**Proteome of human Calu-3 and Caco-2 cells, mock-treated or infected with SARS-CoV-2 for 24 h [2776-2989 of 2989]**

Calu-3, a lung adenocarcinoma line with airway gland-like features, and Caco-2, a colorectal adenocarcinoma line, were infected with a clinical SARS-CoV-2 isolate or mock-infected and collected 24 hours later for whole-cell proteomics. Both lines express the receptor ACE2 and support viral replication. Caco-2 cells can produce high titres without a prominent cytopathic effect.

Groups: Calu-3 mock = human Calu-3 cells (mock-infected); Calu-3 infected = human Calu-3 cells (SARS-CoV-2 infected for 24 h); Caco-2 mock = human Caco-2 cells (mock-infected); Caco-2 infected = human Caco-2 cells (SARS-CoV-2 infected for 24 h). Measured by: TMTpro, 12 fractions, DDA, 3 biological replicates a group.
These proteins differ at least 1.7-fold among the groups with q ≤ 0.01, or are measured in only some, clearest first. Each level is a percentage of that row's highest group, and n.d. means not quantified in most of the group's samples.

ITM2C: Calu-3 mock = 100, Calu-3 infected = 54, Caco-2 mock = 99, Caco-2 infected = 97; MVB12A: Calu-3 mock = 53, Calu-3 infected = 100, Caco-2 mock = 53, Caco-2 infected = 58; RTN1: Calu-3 mock = 100, Calu-3 infected = 87, Caco-2 mock = 69, Caco-2 infected = 33; CBX1: Calu-3 mock = 67, Calu-3 infected = 58, Caco-2 mock = 100, Caco-2 infected = 85; MB21D2: Calu-3 mock = 51, Calu-3 infected = 66, Caco-2 mock = 100, Caco-2 infected = 96; MRPL55: Calu-3 mock = 100, Calu-3 infected = 74, Caco-2 mock = 57, Caco-2 infected = 59; USP9Y: Calu-3 mock = 54, Calu-3 infected = 100, Caco-2 mock = 100, Caco-2 infected = 86; OTUD7A: Calu-3 mock = 58, Calu-3 infected = 57, Caco-2 mock = 95, Caco-2 infected = 100.
ZNF703: Calu-3 mock = 57, Calu-3 infected = 81, Caco-2 mock = 100, Caco-2 infected = 94; CYBC1: Calu-3 mock = 100, Calu-3 infected = 89, Caco-2 mock = 58, Caco-2 infected = 67; SYNJ1: Calu-3 mock = 57, Calu-3 infected = 75, Caco-2 mock = 99, Caco-2 infected = 100; BCKDHB: Calu-3 mock = 100, Calu-3 infected = 75, Caco-2 mock = 57, Caco-2 infected = 60; VPS13D: Calu-3 mock = 100, Calu-3 infected = 89, Caco-2 mock = 56, Caco-2 infected = 60; XPO5: Calu-3 mock = 57, Calu-3 infected = 100, Caco-2 mock = 96, Caco-2 infected = 99; GRAMD1A: Calu-3 mock = 100, Calu-3 infected = 69, Caco-2 mock = 56, Caco-2 infected = 58; GORASP1: Calu-3 mock = 100, Calu-3 infected = 70, Caco-2 mock = 58, Caco-2 infected = 58.
ABCF1: Calu-3 mock = 56, Calu-3 infected = 82, Caco-2 mock = 90, Caco-2 infected = 100; PA2G4: Calu-3 mock = 56, Calu-3 infected = 100, Caco-2 mock = 87, Caco-2 infected = 84; WDR20: Calu-3 mock = 100, Calu-3 infected = 87, Caco-2 mock = 53, Caco-2 infected = 57; IGF1R: Calu-3 mock = 100, Calu-3 infected = 89, Caco-2 mock = 59, Caco-2 infected = 57; ADAM8: Calu-3 mock = 100, Calu-3 infected = 63, Caco-2 mock = 55, Caco-2 infected = 58; ZMYM1: Calu-3 mock = 100, Calu-3 infected = 81, Caco-2 mock = 62, Caco-2 infected = 55; RACK1: Calu-3 mock = 56, Calu-3 infected = 76, Caco-2 mock = 100, Caco-2 infected = 99; ABHD17B: Calu-3 mock = 100, Calu-3 infected = 73, Caco-2 mock = 57, Caco-2 infected = 56.
TUSC2: Calu-3 mock = 57, Calu-3 infected = 75, Caco-2 mock = 100, Caco-2 infected = 91; MRPL54: Calu-3 mock = 100, Calu-3 infected = 77, Caco-2 mock = 53, Caco-2 infected = 56; GSK3B: Calu-3 mock = 55, Calu-3 infected = 100, Caco-2 mock = 94, Caco-2 infected = 90; AIFM2: Calu-3 mock = 68, Calu-3 infected = 57, Caco-2 mock = 82, Caco-2 infected = 100; PMVK: Calu-3 mock = 55, Calu-3 infected = 88, Caco-2 mock = 100, Caco-2 infected = 80; NUS1: Calu-3 mock = 100, Calu-3 infected = 73, Caco-2 mock = 52, Caco-2 infected = 55; ATP6V0A4: Calu-3 mock = 100, Calu-3 infected = 87, Caco-2 mock = 64, Caco-2 infected = 55; MAN1A1: Calu-3 mock = 100, Calu-3 infected = 57, Caco-2 mock = 58, Caco-2 infected = 58.
HES1: Calu-3 mock = 100, Calu-3 infected = 42, Caco-2 mock = 79, Caco-2 infected = 57; RFT1: Calu-3 mock = 100, Calu-3 infected = 79, Caco-2 mock = 57, Caco-2 infected = 64; PGPEP1: Calu-3 mock = 48, Calu-3 infected = 100, Caco-2 mock = 87, Caco-2 infected = 75; SLFN11: Calu-3 mock = 85, Calu-3 infected = 100, Caco-2 mock = 53, Caco-2 infected = 62; GRPEL1: Calu-3 mock = 100, Calu-3 infected = 84, Caco-2 mock = 63, Caco-2 infected = 57; SLC35A2: Calu-3 mock = 100, Calu-3 infected = 70, Caco-2 mock = 62, Caco-2 infected = 56; GMEB1: Calu-3 mock = 100, Calu-3 infected = 100, Caco-2 mock = 64, Caco-2 infected = 50; KNSTRN: Calu-3 mock = 60, Calu-3 infected = 55, Caco-2 mock = 100, Caco-2 infected = 93.
SLC7A7: Calu-3 mock = 61, Calu-3 infected = 50, Caco-2 mock = 86, Caco-2 infected = 100; PPP1R14B: Calu-3 mock = 54, Calu-3 infected = 100, Caco-2 mock = 92, Caco-2 infected = 94; ZBTB34: Calu-3 mock = 42, Calu-3 infected = 35, Caco-2 mock = 98, Caco-2 infected = 100; TICRR: Calu-3 mock = 84, Calu-3 infected = 48, Caco-2 mock = 89, Caco-2 infected = 100; EPHX2: Calu-3 mock = 55, Calu-3 infected = 71, Caco-2 mock = 100, Caco-2 infected = 84; MELK: Calu-3 mock = 50, Calu-3 infected = 57, Caco-2 mock = 100, Caco-2 infected = 90; UQCC3: Calu-3 mock = 100, Calu-3 infected = 72, Caco-2 mock = 57, Caco-2 infected = 55; RBL1: Calu-3 mock = 65, Calu-3 infected = 57, Caco-2 mock = 100, Caco-2 infected = 98.
TADA2A: Calu-3 mock = 100, Calu-3 infected = 70, Caco-2 mock = 49, Caco-2 infected = 46; C11orf54: Calu-3 mock = 52, Calu-3 infected = 100, Caco-2 mock = 94, Caco-2 infected = 93; PLPP1: Calu-3 mock = 100, Calu-3 infected = 75, Caco-2 mock = 57, Caco-2 infected = 65; MTRF1: Calu-3 mock = 100, Calu-3 infected = 88, Caco-2 mock = 54, Caco-2 infected = 50; ZSWIM8: Calu-3 mock = 53, Calu-3 infected = 61, Caco-2 mock = 98, Caco-2 infected = 100; CNOT8: Calu-3 mock = 55, Calu-3 infected = 55, Caco-2 mock = 93, Caco-2 infected = 100; CCHCR1: Calu-3 mock = 100, Calu-3 infected = 56, Caco-2 mock = 89, Caco-2 infected = 76; KANSL2: Calu-3 mock = 100, Calu-3 infected = 75, Caco-2 mock = 60, Caco-2 infected = 46.
VPS54: Calu-3 mock = 53, Calu-3 infected = 75, Caco-2 mock = 100, Caco-2 infected = 87; H3-3A: Calu-3 mock = 100, Calu-3 infected = 55, Caco-2 mock = 76, Caco-2 infected = 89; ENTPD6: Calu-3 mock = 84, Calu-3 infected = 49, Caco-2 mock = 86, Caco-2 infected = 100; ZNF48: Calu-3 mock = 100, Calu-3 infected = 77, Caco-2 mock = 51, Caco-2 infected = 59; RAB11FIP5: Calu-3 mock = 100, Calu-3 infected = 84, Caco-2 mock = 50, Caco-2 infected = 61; MRPL23: Calu-3 mock = 100, Calu-3 infected = 84, Caco-2 mock = 55, Caco-2 infected = 64; NECTIN3: Calu-3 mock = 100, Calu-3 infected = 81, Caco-2 mock = 51, Caco-2 infected = 58; QRSL1: Calu-3 mock = 100, Calu-3 infected = 76, Caco-2 mock = 59, Caco-2 infected = 57.
TMEM205: Calu-3 mock = 100, Calu-3 infected = 91, Caco-2 mock = 68, Caco-2 infected = 54; ELL2: Calu-3 mock = 100, Calu-3 infected = 55, Caco-2 mock = 81, Caco-2 infected = 87; SREBF1: Calu-3 mock = 100, Calu-3 infected = 57, Caco-2 mock = 75, Caco-2 infected = 74; CCDC88A: Calu-3 mock = 94, Calu-3 infected = 100, Caco-2 mock = 56, Caco-2 infected = 60; NCKAP5L: Calu-3 mock = 57, Calu-3 infected = 65, Caco-2 mock = 100, Caco-2 infected = 89; EXD2: Calu-3 mock = 100, Calu-3 infected = 73, Caco-2 mock = 55, Caco-2 infected = 56; NEBL: Calu-3 mock = 56, Calu-3 infected = 57, Caco-2 mock = 100, Caco-2 infected = 91; NETO2: Calu-3 mock = 100, Calu-3 infected = 66, Caco-2 mock = 52, Caco-2 infected = 60.
FASTKD3: Calu-3 mock = 100, Calu-3 infected = 74, Caco-2 mock = 50, Caco-2 infected = 58; DIS3L2: Calu-3 mock = 56, Calu-3 infected = 100, Caco-2 mock = 88, Caco-2 infected = 80; TMEM260: Calu-3 mock = 100, Calu-3 infected = 83, Caco-2 mock = 57, Caco-2 infected = 60; KDELR2: Calu-3 mock = 94, Calu-3 infected = 100, Caco-2 mock = 47, Caco-2 infected = 49; KCMF1: Calu-3 mock = 53, Calu-3 infected = 99, Caco-2 mock = 94, Caco-2 infected = 100; CDK2AP1: Calu-3 mock = 100, Calu-3 infected = 50, Caco-2 mock = 48, Caco-2 infected = 53; TRIM39: Calu-3 mock = 100, Calu-3 infected = 73, Caco-2 mock = 65, Caco-2 infected = 54; SLC29A2: Calu-3 mock = 100, Calu-3 infected = 64, Caco-2 mock = 58, Caco-2 infected = 55.
YEATS2: Calu-3 mock = 100, Calu-3 infected = 89, Caco-2 mock = 70, Caco-2 infected = 56; C18orf32: Calu-3 mock = 100, Calu-3 infected = 78, Caco-2 mock = 56, Caco-2 infected = 53; RPS15A: Calu-3 mock = 55, Calu-3 infected = 63, Caco-2 mock = 90, Caco-2 infected = 100; KIF2B: Calu-3 mock = 35, Calu-3 infected = 54, Caco-2 mock = 100, Caco-2 infected = 37; TOP3B: Calu-3 mock = 54, Calu-3 infected = 65, Caco-2 mock = 100, Caco-2 infected = 87; LIMD1: Calu-3 mock = 57, Calu-3 infected = 74, Caco-2 mock = 100, Caco-2 infected = 90; ARHGEF35: Calu-3 mock = 51, Calu-3 infected = 74, Caco-2 mock = 84, Caco-2 infected = 100; IFT27: Calu-3 mock = 56, Calu-3 infected = 100, Caco-2 mock = 48, Caco-2 infected = 59.
WNK2: Calu-3 mock = 55, Calu-3 infected = 86, Caco-2 mock = 91, Caco-2 infected = 100; SEC22A: Calu-3 mock = 100, Calu-3 infected = 93, Caco-2 mock = 55, Caco-2 infected = 62; TINAGL1: Calu-3 mock = 100, Calu-3 infected = 62, Caco-2 mock = 47, Caco-2 infected = 44; AGR3: Calu-3 mock = 52, Calu-3 infected = 57, Caco-2 mock = 100, Caco-2 infected = 74; APPL1: Calu-3 mock = 49, Calu-3 infected = 70, Caco-2 mock = 100, Caco-2 infected = 96; MTM1: Calu-3 mock = 57, Calu-3 infected = 77, Caco-2 mock = 93, Caco-2 infected = 100; JPH1: Calu-3 mock = 100, Calu-3 infected = 92, Caco-2 mock = 58, Caco-2 infected = 56; RPS24: Calu-3 mock = 53, Calu-3 infected = 59, Caco-2 mock = 79, Caco-2 infected = 100.
LEPROT: Calu-3 mock = 100, Calu-3 infected = 59, Caco-2 mock = 44, Caco-2 infected = 53; TCF7: Calu-3 mock = 61, Calu-3 infected = 53, Caco-2 mock = 100, Caco-2 infected = 84; PEX16: Calu-3 mock = 76, Calu-3 infected = 57, Caco-2 mock = 82, Caco-2 infected = 100; TRIM14: Calu-3 mock = 56, Calu-3 infected = 57, Caco-2 mock = 76, Caco-2 infected = 100; AP4M1: Calu-3 mock = 57, Calu-3 infected = 65, Caco-2 mock = 83, Caco-2 infected = 100; PPM1F: Calu-3 mock = 57, Calu-3 infected = 69, Caco-2 mock = 90, Caco-2 infected = 100; SINHCAF: Calu-3 mock = 100, Calu-3 infected = 54, Caco-2 mock = 80, Caco-2 infected = 66; ZC2HC1A: Calu-3 mock = 57, Calu-3 infected = 75, Caco-2 mock = 100, Caco-2 infected = 85.
NEDD9: Calu-3 mock = 57, Calu-3 infected = 68, Caco-2 mock = 100, Caco-2 infected = 86; CIR1: Calu-3 mock = 57, Calu-3 infected = 100, Caco-2 mock = 53, Caco-2 infected = 59; ATG7: Calu-3 mock = 57, Calu-3 infected = 85, Caco-2 mock = 100, Caco-2 infected = 80; MYO9A: Calu-3 mock = 54, Calu-3 infected = 65, Caco-2 mock = 86, Caco-2 infected = 100; TPP1: Calu-3 mock = 100, Calu-3 infected = 68, Caco-2 mock = 49, Caco-2 infected = 52; DTNB: Calu-3 mock = 56, Calu-3 infected = 65, Caco-2 mock = 100, Caco-2 infected = 90; ZDHHC18: Calu-3 mock = 100, Calu-3 infected = 91, Caco-2 mock = 58, Caco-2 infected = 59; TMEM9B: Calu-3 mock = 100, Calu-3 infected = 67, Caco-2 mock = 55, Caco-2 infected = 59.
MCFD2: Calu-3 mock = 100, Calu-3 infected = 67, Caco-2 mock = 52, Caco-2 infected = 53; MFSD3: Calu-3 mock = 100, Calu-3 infected = 82, Caco-2 mock = 57, Caco-2 infected = 65; CADM4: Calu-3 mock = 100, Calu-3 infected = 81, Caco-2 mock = 53, Caco-2 infected = 60; RFWD3: Calu-3 mock = 79, Calu-3 infected = 55, Caco-2 mock = 100, Caco-2 infected = 83; TADA2B: Calu-3 mock = 100, Calu-3 infected = 69, Caco-2 mock = 44, Caco-2 infected = 43; TMSB4X: Calu-3 mock = 42, Calu-3 infected = 100, Caco-2 mock = 47, Caco-2 infected = 52; TFPI: Calu-3 mock = 100, Calu-3 infected = 48, Caco-2 mock = 59, Caco-2 infected = 72; CEACAM6: Calu-3 mock = 91, Calu-3 infected = 100, Caco-2 mock = 56, Caco-2 infected = 63.
IMPACT: Calu-3 mock = 57, Calu-3 infected = 100, Caco-2 mock = 78, Caco-2 infected = 81; IFT52: Calu-3 mock = 51, Calu-3 infected = 86, Caco-2 mock = 100, Caco-2 infected = 87; DDX11: Calu-3 mock = 53, Calu-3 infected = 60, Caco-2 mock = 97, Caco-2 infected = 100; LGALS7: Calu-3 mock = 43, Calu-3 infected = 100, Caco-2 mock = 60, Caco-2 infected = 42; CLSPN: Calu-3 mock = 100, Calu-3 infected = 65, Caco-2 mock = 63, Caco-2 infected = 58; RPLP1: Calu-3 mock = 54, Calu-3 infected = 68, Caco-2 mock = 100, Caco-2 infected = 92; SLC18B1: Calu-3 mock = 100, Calu-3 infected = 84, Caco-2 mock = 58, Caco-2 infected = 56; MIDEAS: Calu-3 mock = 100, Calu-3 infected = 73, Caco-2 mock = 62, Caco-2 infected = 57.
CHI3L1: Calu-3 mock = 52, Calu-3 infected = 76, Caco-2 mock = 100, Caco-2 infected = 100; CTSL: Calu-3 mock = 100, Calu-3 infected = 77, Caco-2 mock = 68, Caco-2 infected = 51; BLOC1S6: Calu-3 mock = 56, Calu-3 infected = 74, Caco-2 mock = 100, Caco-2 infected = 97; ZNF768: Calu-3 mock = 75, Calu-3 infected = 47, Caco-2 mock = 71, Caco-2 infected = 100; SSR3: Calu-3 mock = 100, Calu-3 infected = 69, Caco-2 mock = 57, Caco-2 infected = 67; PRSS35: Calu-3 mock = 52, Calu-3 infected = 55, Caco-2 mock = 83, Caco-2 infected = 100; NXT2: Calu-3 mock = 100, Calu-3 infected = 98, Caco-2 mock = 56, Caco-2 infected = 60; H2BC26: Calu-3 mock = 74, Calu-3 infected = 42, Caco-2 mock = 72, Caco-2 infected = 100.
MYH4: Calu-3 mock = 82, Calu-3 infected = 55, Caco-2 mock = 100, Caco-2 infected = 31; PWWP2A: Calu-3 mock = 72, Calu-3 infected = 56, Caco-2 mock = 74, Caco-2 infected = 100; CCDC57: Calu-3 mock = 100, Calu-3 infected = 98, Caco-2 mock = 61, Caco-2 infected = 54; C3orf38: Calu-3 mock = 66, Calu-3 infected = 58, Caco-2 mock = 82, Caco-2 infected = 100; CRACDL: Calu-3 mock = 100, Calu-3 infected = 59, Caco-2 mock = 46, Caco-2 infected = 49; COMMD6: Calu-3 mock = 57, Calu-3 infected = 76, Caco-2 mock = 100, Caco-2 infected = 98; CFAP36: Calu-3 mock = 48, Calu-3 infected = 78, Caco-2 mock = 100, Caco-2 infected = 93; WDR11: Calu-3 mock = 55, Calu-3 infected = 70, Caco-2 mock = 100, Caco-2 infected = 96.
FAM241B: Calu-3 mock = 69, Calu-3 infected = 100, Caco-2 mock = 56, Caco-2 infected = 64; SIX5: Calu-3 mock = 85, Calu-3 infected = 57, Caco-2 mock = 100, Caco-2 infected = 66; TRMT10A: Calu-3 mock = 57, Calu-3 infected = 80, Caco-2 mock = 100, Caco-2 infected = 87; PDE3B: Calu-3 mock = 73, Calu-3 infected = 55, Caco-2 mock = 89, Caco-2 infected = 100; POLR2J: Calu-3 mock = 66, Calu-3 infected = 54, Caco-2 mock = 100, Caco-2 infected = 72; CLTCL1: Calu-3 mock = 57, Calu-3 infected = 61, Caco-2 mock = 91, Caco-2 infected = 100; POLE4: Calu-3 mock = 55, Calu-3 infected = 73, Caco-2 mock = 100, Caco-2 infected = 89; RIMOC1: Calu-3 mock = 57, Calu-3 infected = 68, Caco-2 mock = 91, Caco-2 infected = 100.
KANSL1: Calu-3 mock = 100, Calu-3 infected = 87, Caco-2 mock = 66, Caco-2 infected = 57; MYH8: Calu-3 mock = 100, Calu-3 infected = 87, Caco-2 mock = 80, Caco-2 infected = 43; SNX24: Calu-3 mock = 58, Calu-3 infected = 62, Caco-2 mock = 100, Caco-2 infected = 86; RTKN2: Calu-3 mock = 85, Calu-3 infected = 56, Caco-2 mock = 96, Caco-2 infected = 100; RASSF7: Calu-3 mock = 50, Calu-3 infected = 100, Caco-2 mock = 70, Caco-2 infected = 50; NTN4: Calu-3 mock = 100, Calu-3 infected = 57, Caco-2 mock = 76, Caco-2 infected = 97; SHROOM4: Calu-3 mock = 45, Calu-3 infected = 52, Caco-2 mock = 89, Caco-2 infected = 100; SCNM1: Calu-3 mock = 67, Calu-3 infected = 57, Caco-2 mock = 97, Caco-2 infected = 100.
SCAMP4: Calu-3 mock = 100, Calu-3 infected = 66, Caco-2 mock = 55, Caco-2 infected = 57; STK17B: Calu-3 mock = 52, Calu-3 infected = 58, Caco-2 mock = 90, Caco-2 infected = 100; ZNHIT3: Calu-3 mock = 77, Calu-3 infected = 54, Caco-2 mock = 80, Caco-2 infected = 100; GDPD3: Calu-3 mock = 100, Calu-3 infected = 96, Caco-2 mock = 57, Caco-2 infected = 52; BRAF: Calu-3 mock = 47, Calu-3 infected = 66, Caco-2 mock = 88, Caco-2 infected = 100; TMEM135: Calu-3 mock = 70, Calu-3 infected = 56, Caco-2 mock = 79, Caco-2 infected = 100; POTEF: Calu-3 mock = 100, Calu-3 infected = 85, Caco-2 mock = 66, Caco-2 infected = 54; KCTD3: Calu-3 mock = 67, Calu-3 infected = 56, Caco-2 mock = 91, Caco-2 infected = 100.
SLC25A29: Calu-3 mock = 100, Calu-3 infected = 54, Caco-2 mock = 57, Caco-2 infected = 58; TUBGCP5: Calu-3 mock = 55, Calu-3 infected = 79, Caco-2 mock = 89, Caco-2 infected = 100; CALR3: Calu-3 mock = 100, Calu-3 infected = 88, Caco-2 mock = 65, Caco-2 infected = 58; NLK: Calu-3 mock = 100, Calu-3 infected = 96, Caco-2 mock = 72, Caco-2 infected = 52; ARPP19: Calu-3 mock = 46, Calu-3 infected = 54, Caco-2 mock = 86, Caco-2 infected = 100; CARD10: Calu-3 mock = 100, Calu-3 infected = 71, Caco-2 mock = 63, Caco-2 infected = 54; ARHGEF18: Calu-3 mock = 55, Calu-3 infected = 68, Caco-2 mock = 99, Caco-2 infected = 100; POTEKP: Calu-3 mock = 98, Calu-3 infected = 100, Caco-2 mock = 38, Caco-2 infected = 73.
CHAMP1: Calu-3 mock = 66, Calu-3 infected = 57, Caco-2 mock = 85, Caco-2 infected = 100; SPOP: Calu-3 mock = 100, Calu-3 infected = 55, Caco-2 mock = 93, Caco-2 infected = 81; MAPK9: Calu-3 mock = 54, Calu-3 infected = 100, Caco-2 mock = 86, Caco-2 infected = 90; C3: Calu-3 mock = 100, Calu-3 infected = 69, Caco-2 mock = 53, Caco-2 infected = 53; MIS18A: Calu-3 mock = 57, Calu-3 infected = 51, Caco-2 mock = 84, Caco-2 infected = 100; IRX2: Calu-3 mock = 76, Calu-3 infected = 57, Caco-2 mock = 100, Caco-2 infected = 85; CLN5: Calu-3 mock = 100, Calu-3 infected = 76, Caco-2 mock = 70, Caco-2 infected = 58; S100A8: Calu-3 mock = 54, Calu-3 infected = 100, Caco-2 mock = 77, Caco-2 infected = 73.
NCCRP1: Calu-3 mock = 83, Calu-3 infected = 100, Caco-2 mock = 49, Caco-2 infected = 56; AK5: Calu-3 mock = 100, Calu-3 infected = 82, Caco-2 mock = 83, Caco-2 infected = 41; MINDY3: Calu-3 mock = 57, Calu-3 infected = 96, Caco-2 mock = 81, Caco-2 infected = 100; PCBP4: Calu-3 mock = 62, Calu-3 infected = 57, Caco-2 mock = 77, Caco-2 infected = 100; ANKRD12: Calu-3 mock = 100, Calu-3 infected = 63, Caco-2 mock = 73, Caco-2 infected = 53; EEF1AKMT4: Calu-3 mock = 45, Calu-3 infected = 77, Caco-2 mock = 94, Caco-2 infected = 100; AKR1C1: Calu-3 mock = 46, Calu-3 infected = 72, Caco-2 mock = 100, Caco-2 infected = 100; H1-2: Calu-3 mock = 73, Calu-3 infected = 46, Caco-2 mock = 100, Caco-2 infected = 91.
EPHB3: Calu-3 mock = 58, Calu-3 infected = 70, Caco-2 mock = 100, Caco-2 infected = 90; RPLP2: Calu-3 mock = 55, Calu-3 infected = 75, Caco-2 mock = 100, Caco-2 infected = 87; PRKCG: Calu-3 mock = 57, Calu-3 infected = 71, Caco-2 mock = 69, Caco-2 infected = 100; GLIPR1: Calu-3 mock = 100, Calu-3 infected = 75, Caco-2 mock = 50, Caco-2 infected = 58; NPHP3: Calu-3 mock = 57, Calu-3 infected = 81, Caco-2 mock = 97, Caco-2 infected = 100; IQCJ-SCHIP1: Calu-3 mock = 53, Calu-3 infected = 66, Caco-2 mock = 100, Caco-2 infected = 68; ZNF503: Calu-3 mock = 57, Calu-3 infected = 56, Caco-2 mock = 100, Caco-2 infected = 67; FHL1: Calu-3 mock = 51, Calu-3 infected = 84, Caco-2 mock = 100, Caco-2 infected = 80.
CLDN7: Calu-3 mock = 100, Calu-3 infected = 68, Caco-2 mock = 57, Caco-2 infected = 53; PNPLA7: Calu-3 mock = 100, Calu-3 infected = 55, Caco-2 mock = 68, Caco-2 infected = 64; INPP5F: Calu-3 mock = 56, Calu-3 infected = 56, Caco-2 mock = 91, Caco-2 infected = 100; WASH6P: Calu-3 mock = 55, Calu-3 infected = 82, Caco-2 mock = 64, Caco-2 infected = 100; CSNK1G2: Calu-3 mock = 100, Calu-3 infected = 69, Caco-2 mock = 72, Caco-2 infected = 57; U2AF1L4: Calu-3 mock = 100, Calu-3 infected = 92, Caco-2 mock = 92, Caco-2 infected = 54; DES: Calu-3 mock = 100, Calu-3 infected = 81, Caco-2 mock = 52, Caco-2 infected = 61; H2BC12: Calu-3 mock = 100, Calu-3 infected = 75, Caco-2 mock = 50, Caco-2 infected = 59.
CEBPB: Calu-3 mock = 100, Calu-3 infected = 57, Caco-2 mock = 76, Caco-2 infected = 73; RPL37: Calu-3 mock = 58, Calu-3 infected = 57, Caco-2 mock = 82, Caco-2 infected = 100; WASHC3: Calu-3 mock = 55, Calu-3 infected = 67, Caco-2 mock = 100, Caco-2 infected = 61; SLC4A8: Calu-3 mock = 58, Calu-3 infected = 81, Caco-2 mock = 100, Caco-2 infected = 85; TENM3: Calu-3 mock = 55, Calu-3 infected = 61, Caco-2 mock = 100, Caco-2 infected = 86; HERPUD2: Calu-3 mock = 100, Calu-3 infected = 61, Caco-2 mock = 67, Caco-2 infected = 56.